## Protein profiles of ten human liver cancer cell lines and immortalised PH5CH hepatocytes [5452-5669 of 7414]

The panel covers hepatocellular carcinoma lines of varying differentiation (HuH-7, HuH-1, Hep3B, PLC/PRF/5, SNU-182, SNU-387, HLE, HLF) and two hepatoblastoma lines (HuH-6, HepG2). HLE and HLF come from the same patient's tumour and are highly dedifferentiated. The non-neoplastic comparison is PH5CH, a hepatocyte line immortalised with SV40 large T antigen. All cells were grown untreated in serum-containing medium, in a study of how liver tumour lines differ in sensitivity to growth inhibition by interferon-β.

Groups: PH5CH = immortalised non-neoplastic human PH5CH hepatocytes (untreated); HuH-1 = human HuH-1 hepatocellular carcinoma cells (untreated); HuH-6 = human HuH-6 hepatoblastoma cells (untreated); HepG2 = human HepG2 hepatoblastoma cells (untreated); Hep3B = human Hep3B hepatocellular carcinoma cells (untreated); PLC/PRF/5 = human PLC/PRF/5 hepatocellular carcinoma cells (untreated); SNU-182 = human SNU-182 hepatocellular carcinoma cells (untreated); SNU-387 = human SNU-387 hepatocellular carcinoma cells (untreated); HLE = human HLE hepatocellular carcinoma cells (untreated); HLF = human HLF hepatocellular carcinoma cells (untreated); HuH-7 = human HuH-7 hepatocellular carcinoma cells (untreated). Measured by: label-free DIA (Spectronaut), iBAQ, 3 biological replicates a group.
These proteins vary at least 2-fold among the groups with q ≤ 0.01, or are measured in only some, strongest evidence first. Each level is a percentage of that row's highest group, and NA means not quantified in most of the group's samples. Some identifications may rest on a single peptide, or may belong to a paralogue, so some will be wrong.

Gene	PH5CH	HuH-1	HuH-6	HepG2	Hep3B	PLC/PRF/5	SNU-182	SNU-387	HLE	HLF	HuH-7
ARL4C	17	NA	87	NA	NA	NA	10	31	100	92	NA
RNF168	52	95	100	51	36	43	11	48	17	45	66
FAAP100	29	19	NA	NA	12	NA	53	26	100	40	NA
GCNT1	5	NA	21	NA	NA	NA	NA	100	17	15	NA
USP10	99	95	71	91	58	59	61	37	59	84	100
DTWD2	12	100	58	41	53	57	75	86	62	58	9
TK2	26	61	25	100	NA	97	99	60	NA	49	57
RRP15	100	66	51	57	58	49	41	37	54	58	53
CPOX	22	56	49	92	47	66	89	41	32	84	100
PPP1R14B	100	30	28	24	52	29	49	38	86	47	39
APOBEC3C	20	21	70	29	8	30	16	8	34	100	16
VPS51	48	89	40	53	79	100	55	40	51	52	51
PSEN2	18	36	73	12	35	100	56	NA	17	NA	NA
CCT5	75	96	77	76	89	79	82	49	100	97	86
LMF1	29	NA	15	17	16	10	10	34	NA	NA	100
PRIM2	96	38	51	40	45	62	38	46	100	67	48
CLEC16A	45	NA	30	57	19	12	60	100	32	33	NA
SH3TC1	36	44	NA	36	99	38	35	5	19	NA	100
PPIL1	68	45	46	97	100	57	62	52	79	82	55
WBP4	85	37	75	89	38	77	28	49	87	100	73
LSM3	87	23	21	26	100	20	61	85	84	29	64
SNX7	32	63	30	39	33	79	80	100	29	19	76
NXF1	100	78	69	85	90	63	50	45	68	60	75
ELP2	47	72	70	100	71	67	40	55	81	97	89
DTWD1	10	22	100	13	6	23	8	6	22	14	NA
FPGS	67	63	100	72	33	29	36	38	52	53	29
DTNBP1	16	8	6	10	19	100	12	14	16	8	5
WDR4	50	83	48	62	46	100	31	33	50	66	44
SLC25A19	72	95	64	100	88	90	78	25	77	56	35
GPAA1	61	38	56	44	64	100	90	86	75	70	62
EP300	81	70	94	65	100	57	23	51	60	61	90
MAVS	49	45	92	92	41	43	66	100	46	47	67
BCL9L	55	49	64	35	45	69	68	74	80	100	43
CLCC1	38	47	36	44	35	39	59	100	63	60	68
IPO7	58	61	46	39	70	44	56	44	80	100	40
POLR3D	67	40	38	100	49	33	36	22	59	43	61
VPS37C	64	20	20	17	69	15	100	65	55	40	67
MYT1L	41	63	41	43	93	100	22	71	69	56	49
SARAF	16	24	14	40	18	100	32	49	59	25	100
MST1	NA	NA	NA	100	14	42	NA	NA	NA	NA	NA
NDUFV1	40	55	42	100	37	50	39	78	35	38	53
PET100	54	28	52	77	59	57	64	33	26	29	100
CTSF	NA	NA	15	NA	NA	58	65	100	NA	NA	79
C5orf22	100	54	38	69	89	36	92	61	36	34	56
RUBCN	11	34	11	8	12	100	NA	NA	18	18	NA
MAP4	63	51	50	53	55	33	88	100	100	69	64
ARFIP1	83	42	52	51	77	59	79	93	100	90	80
TRABD	55	66	100	83	60	79	28	35	51	53	67
FAR1	53	25	49	24	15	100	27	16	24	81	16
FLII	52	57	50	43	59	39	83	100	57	75	46
JAGN1	48	44	34	50	94	56	52	100	29	29	37
GNS	82	52	100	40	30	81	73	66	73	47	86
YIPF3	42	46	51	70	43	68	59	100	38	35	49
MKLN1	89	49	100	54	56	74	33	37	82	81	98
ACBD3	58	59	49	58	48	60	88	100	38	52	74
NDUFS8	43	67	36	100	60	54	41	77	42	39	63
UBE2B	51	42	22	37	48	36	44	10	100	61	63
ZNF326	46	76	49	49	67	57	39	62	72	69	100
HTRA3	32	48	62	100	70	63	77	83	58	46	43
FYCO1	56	95	27	29	27	59	61	30	100	79	30
SPAG1	87	84	66	35	95	93	31	25	100	60	45
C1GALT1C1	39	33	96	88	67	100	11	24	46	54	47
GTPBP1	59	23	91	100	79	55	57	74	35	72	57
TPBG	68	NA	23	NA	26	91	100	17	51	64	NA
PIGBOS1	NA	98	38	63	NA	100	23	28	NA	NA	33
XPO6	74	43	22	100	54	10	25	18	57	55	22
ASGR2	NA	47	51	100	71	44	NA	NA	NA	NA	49
PHKG2	37	46	38	81	60	36	100	76	60	43	55
SNX14	39	43	45	40	64	90	88	100	76	59	51
ZNF318	77	59	23	100	68	78	48	72	74	71	31
UBE2J1	40	29	24	35	39	84	33	100	40	52	74
MAGEA3	NA	100	10	NA	NA	10	NA	NA	10	84	NA
PEX3	29	100	52	59	67	85	56	51	44	51	63
NOP16	60	61	74	56	30	41	49	33	100	59	43
PIK3CD	30	NA	NA	19	NA	57	100	NA	21	57	NA
ELOB	100	38	39	34	62	46	72	96	81	54	57
DIP2B	31	95	36	89	100	94	59	50	65	40	86
RALGAPB	36	29	46	100	61	57	83	44	51	46	38
PLXNB2	59	52	65	65	90	100	44	84	51	54	67
ATAD3C	10	10	12	19	32	20	33	100	14	NA	28
FAM98A	46	80	85	62	44	92	100	48	56	57	60
ESPN	24	50	76	100	51	66	26	16	31	55	43
G3BP1	75	82	98	69	60	44	74	48	100	97	64
RAD50	58	61	79	66	47	75	100	64	89	73	38
BANF1	100	33	18	21	51	18	24	66	86	37	26
TOP3B	15	18	78	39	13	48	100	6	29	21	12
PPP1R12C	26	30	22	38	39	51	100	38	52	59	37
CSNK2A1	87	58	100	81	64	51	72	38	69	72	58
NDUFA8	41	54	36	100	60	59	66	58	51	38	66
DQX1	NA	NA	23	100	NA	NA	NA	NA	NA	NA	NA
ANGPTL4	NA	NA	NA	NA	NA	15	NA	79	100	29	NA
GFER	46	61	33	65	64	55	61	55	96	100	58
HNRNPF	88	100	85	83	89	65	46	55	74	94	52
NOP56	49	68	100	94	56	43	50	44	69	57	57
GDPD1	18	25	NA	47	59	100	13	NA	25	22	48
NAA35	52	100	77	52	45	69	63	42	48	56	57
GSK3B	98	49	53	42	100	53	77	63	61	69	60
UQCC6	22	100	34	80	60	72	87	NA	NA	31	35
TBC1D22B	99	19	45	78	88	100	58	51	80	85	34
ARL14EP	100	55	53	24	98	32	82	78	84	84	67
PDCD1LG2	13	NA	NA	NA	NA	NA	NA	100	NA	NA	NA
LYSMD1	50	30	32	25	82	26	100	34	24	29	43
ESRRA	100	54	66	59	98	21	19	NA	34	24	42
TNIP1	100	63	39	14	15	41	20	51	44	35	25
NDUFB2	32	18	12	25	NA	10	30	93	100	13	23
AZI2	23	26	23	24	22	16	20	100	51	26	18
MGA	45	82	56	88	74	53	54	35	100	93	95
HSPB8	42	46	69	NA	56	22	43	55	51	78	100
ATP5F1D	59	29	17	24	82	23	54	100	61	19	65
TBC1D25	100	NA	16	NA	35	NA	26	61	90	92	61
LDOC1	38	NA	26	NA	100	NA	55	NA	79	78	NA
PRDX1	43	100	52	57	41	59	46	73	56	42	76
ESCO2	56	8	16	17	11	26	NA	27	100	67	54
PAPOLA	69	63	53	70	60	100	62	42	50	60	91
NKD1	NA	NA	24	100	NA	NA	NA	NA	NA	NA	NA
ILVBL	37	46	27	68	22	100	33	35	34	35	32
ARL8B	43	52	56	30	58	57	100	30	55	32	41
AKT1S1	63	48	26	26	68	44	61	68	100	65	29
ESS2	100	35	72	41	99	39	41	58	69	84	96
IFIH1	30	95	19	54	45	62	44	100	72	69	46
CPSF1	51	59	78	79	76	57	57	50	46	49	100
RCHY1	30	19	100	17	23	26	40	NA	16	19	82
ATP1A1	52	53	98	77	48	43	51	74	57	51	100
SPEG	7	NA	13	NA	NA	NA	17	100	NA	NA	NA
HVCN1	NA	NA	100	NA	NA	NA	NA	NA	NA	NA	15
KALRN	NA	60	100	94	25	14	44	NA	12	6	80
PGAM1	87	69	89	58	41	100	50	78	97	83	65
BRIX1	50	59	63	67	35	47	100	35	64	58	55
PLEKHA6	30	89	91	55	100	93	40	11	62	58	43
SLC12A7	36	83	57	65	100	53	94	11	NA	18	43
TRIM56	86	99	42	53	68	57	54	100	72	74	67
FOXO1	23	21	31	32	50	41	70	NA	NA	NA	100
CS	63	100	48	81	70	60	41	62	68	59	49
GRTP1	NA	17	12	12	13	100	NA	NA	NA	NA	NA
POGZ	64	56	54	46	95	50	100	33	42	63	47
SPG21	53	71	69	56	51	100	60	36	74	84	33
C6orf132	38	50	32	16	20	19	19	100	26	31	37
RBFOX2	64	29	55	52	29	39	70	56	76	100	46
TRAPPC8	72	69	47	56	57	54	50	87	94	100	41
RFTN1	44	17	9	9	12	12	99	100	55	40	9
CYB5R4	23	25	31	27	29	58	50	48	83	100	41
LPIN3	31	23	15	26	11	24	17	100	25	20	12
TAS2R1	65	22	21	16	27	NA	30	62	27	34	100
ATG2A	49	30	22	20	42	100	23	23	37	44	40
NUBP2	70	69	48	100	54	55	67	68	71	72	41
ITPA	73	82	96	76	68	31	77	69	100	68	89
ZBTB17	30	NA	46	21	46	18	26	NA	32	41	100
PRKAB1	25	54	59	30	23	100	62	29	26	52	47
MFSD1	64	39	48	38	44	43	28	100	20	29	NA
TYW5	65	27	61	72	65	86	100	67	83	93	76
PTAR1	70	43	100	42	51	38	39	93	32	33	97
BRI3BP	58	35	41	54	75	100	29	59	32	39	26
RBFA	33	39	36	70	9	42	25	NA	100	89	NA
IPO11	39	97	27	35	39	31	59	22	90	100	21
ZSWIM8	63	67	36	67	25	100	73	84	88	92	72
FLOT1	62	58	47	50	83	50	22	100	40	61	76
BCR	58	37	91	62	100	36	41	57	40	49	89
CHMP6	41	28	38	54	51	41	28	83	100	60	49
TOP1	70	100	80	95	91	52	72	47	59	64	94
UPF3B	94	57	81	44	68	72	79	94	100	91	53
AGO1	31	34	100	81	62	33	87	64	47	65	33
TMEM134	NA	NA	NA	NA	NA	NA	21	100	NA	NA	11
BRD4	100	40	58	58	82	53	54	54	62	62	70
EFCAB14	60	60	58	NA	15	100	30	52	57	43	56
BSCL2	21	40	12	53	NA	64	55	40	100	76	30
DGCR8	49	59	68	68	78	51	100	25	62	84	95
CUL1	51	91	77	59	57	100	76	58	45	45	65
ISCU	45	78	85	100	47	91	51	34	79	60	55
TTF1	44	39	34	41	43	27	27	6	30	33	100
TXNDC15	40	36	55	58	25	62	52	100	63	60	25
GARRE1	NA	25	12	12	39	19	100	27	28	37	49
FOXJ3	85	30	66	56	68	9	60	100	30	45	35
HOXC8	NA	NA	20	NA	NA	18	29	NA	80	100	NA
SYNJ2BP	82	63	52	98	31	89	100	49	53	58	70
SAMM50	51	75	75	86	70	100	71	64	49	48	43
CBX8	54	77	58	84	88	82	73	45	96	100	96
GLOD4	83	82	62	100	100	72	42	69	72	63	74
VPS50	42	100	43	63	55	92	48	43	18	36	27
USP24	50	77	61	54	61	97	33	63	73	100	70
COX6B1	24	41	53	77	35	100	55	51	34	29	42
ARHGAP42	28	100	59	NA	16	41	71	NA	NA	NA	57
POU2F1	96	73	100	86	75	72	61	36	52	68	96
OSTF1	43	37	34	27	53	46	25	100	46	24	54
ZGPAT	39	94	48	81	100	39	38	60	70	61	77
PAFAH1B3	59	72	40	44	74	86	72	85	100	93	90
ARPP19	50	68	100	61	49	74	63	14	49	65	56
FOXK2	40	46	29	63	28	39	63	43	100	62	76
ANKFY1	100	64	51	57	65	32	26	72	45	62	46
PPP2R1A	75	48	44	49	74	59	70	85	100	80	53
TMEM94	9	NA	NA	26	7	23	54	NA	NA	100	NA
NME2P1	34	78	53	77	24	100	18	6	20	47	47
VPS13D	12	NA	NA	15	NA	100	28	NA	23	NA	NA
IPO5	50	35	50	49	76	100	29	54	24	46	49
AP5M1	57	100	80	59	41	71	61	NA	36	23	97
PCDH9	28	38	45	16	100	46	51	26	64	53	16
FOXO3	35	10	8	8	11	NA	21	100	NA	20	33
ACOT4	19	63	NA	NA	100	NA	NA	NA	NA	NA	29
NARS2	32	98	62	100	36	73	63	38	48	41	52
POLR3H	91	31	44	100	58	27	22	38	71	70	44
ACTR10	71	55	43	44	43	66	59	96	100	84	63
TRAPPC9	65	24	47	43	100	35	93	71	40	31	52
DALRD3	48	36	96	57	52	42	39	17	100	95	29
AP2M1	73	53	48	50	62	61	100	95	63	69	52
DOCK1	100	40	43	94	34	63	91	43	53	77	34
TARS2	52	71	20	53	100	46	95	23	40	42	48
BECN1	44	35	33	43	41	60	53	100	39	43	43
ANKRD42	59	79	10	30	17	47	NA	NA	42	14	100
EPC2	100	35	39	69	56	19	29	50	58	48	91
CSNK2B	86	67	81	100	78	77	72	45	99	87	57
BOLA2	43	73	46	68	100	47	63	42	87	83	46
ATP6V1D	82	31	61	82	49	88	92	67	100	66	77
KITLG	15	NA	100	NA	12	NA	25	61	NA	NA	NA
ATP6V1G1	58	33	59	66	43	72	45	55	66	47	100
TOMM5	34	98	45	61	55	100	37	NA	28	45	59
MRPL9	53	67	55	100	45	64	44	70	62	65	57
POTEKP	100	31	43	9	65	NA	69	73	48	23	54
MRPL44	42	73	57	100	48	54	45	41	44	47	37
RAD17	33	28	56	63	18	45	64	37	61	100	42